# Whole-body proteome of conventional, germ-free and monocolonized Drosophila melanogaster

Whole fruit flies were compared across four microbial states: conventionally reared with their normal gut microbiota, germ-free flies kept in aseptic isolators, and germ-free flies recolonized with either a Lactobacillus or an Acetobacter species. These are the two main groups of bacteria in the fly gut. In this study germ-free flies lived longer (females only), laid fewer eggs, slept less at midday and were more aggressive (males). They also stored markedly less fat, the reverse of the higher fat stores usually reported for germ-free flies.

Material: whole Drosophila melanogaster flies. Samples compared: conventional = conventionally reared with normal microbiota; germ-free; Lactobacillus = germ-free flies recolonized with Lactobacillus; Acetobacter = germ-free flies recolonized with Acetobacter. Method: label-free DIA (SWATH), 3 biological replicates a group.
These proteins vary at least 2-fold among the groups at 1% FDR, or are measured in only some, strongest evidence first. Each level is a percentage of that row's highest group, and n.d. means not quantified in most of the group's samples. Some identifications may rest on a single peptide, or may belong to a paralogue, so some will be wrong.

GluProRS (Bifunctional glutamate/proline--tRNA ligase) [P28668]: conventional = 10, germ-free = 100, Lactobacillus = 96, Acetobacter = 87; Obp56g (Odorant-binding protein 56g) [A1ZBQ4]: conventional = 34, germ-free = 100, Lactobacillus = 79, Acetobacter = 81; Dmel\CG5618 (LP10922p) [Q9VPH6]: conventional = 27, germ-free = 96, Lactobacillus = 89, Acetobacter = 100; Past1 (AT21416p) [Q8T8W3]: conventional = 48, germ-free = 100, Lactobacillus = 100, Acetobacter = 98; Dmel\CG2915 (Zinc carboxypeptidase A 1) [Q0E9F9]: conventional = 40, germ-free = 97, Lactobacillus = 100, Acetobacter = 95; EbpII (Ejaculatory bulb-specific protein 2) [Q23982]: conventional = 100, germ-free = 30, Lactobacillus = 35, Acetobacter = 56; Tsf1 (Transferrin) [Q9VWV6]: conventional = 100, germ-free = 32, Lactobacillus = 51, Acetobacter = 59; BomBc3 (Bomanin bicipital 3, isoform A) [Q9VD48]: conventional = 100, germ-free = 37, Lactobacillus = 56, Acetobacter = 73; Dmel\CG13220 (GEO09659p1) [Q6NP72]: conventional = 100, germ-free = 57, Lactobacillus = 43, Acetobacter = 42; ox (Cytochrome b-c1 complex subunit 9) [Q9XY35]: conventional = 100, germ-free = 32, Lactobacillus = 40, Acetobacter = 57; Cdlc2/ctp (Dynein light chain 2, cytoplasmic) [O96860]: conventional = 100, germ-free = 62, Lactobacillus = 35, Acetobacter = 42; ND-15 (Complex I-15 kDa) [Q7K1C0]: conventional = 100, germ-free = 47, Lactobacillus = 40, Acetobacter = 44; pont (RuvB-like helicase 1) [Q9VH07]: conventional = 46, germ-free = 100, Lactobacillus = 70, Acetobacter = 74; Bbd (Uncharacterized protein, isoform A) [A1ZBU8]: conventional = 100, germ-free = 39, Lactobacillus = 47, Acetobacter = 51; Gnmt (Glycine N-methyltransferase) [Q9VG42]: conventional = 100, germ-free = 51, Lactobacillus = 41, Acetobacter = 43; kcc (Kazachoc, isoform G) [A0A0B4LGD3]: conventional = 61, germ-free = 42, Lactobacillus = 100, Acetobacter = 98.

Two infection-associated proteins, the Toll-pathway effector Bomanin bicipital 3 and the iron-binding Transferrin 1, are highest in conventionally reared flies. They are lowest in germ-free flies and intermediate in the recolonized groups, consistent with microbes driving the fly's basal immune tone. The sex of the flies is not stated, and a male ejaculatory bulb protein is among the varying rows, so some differences may reflect sex composition.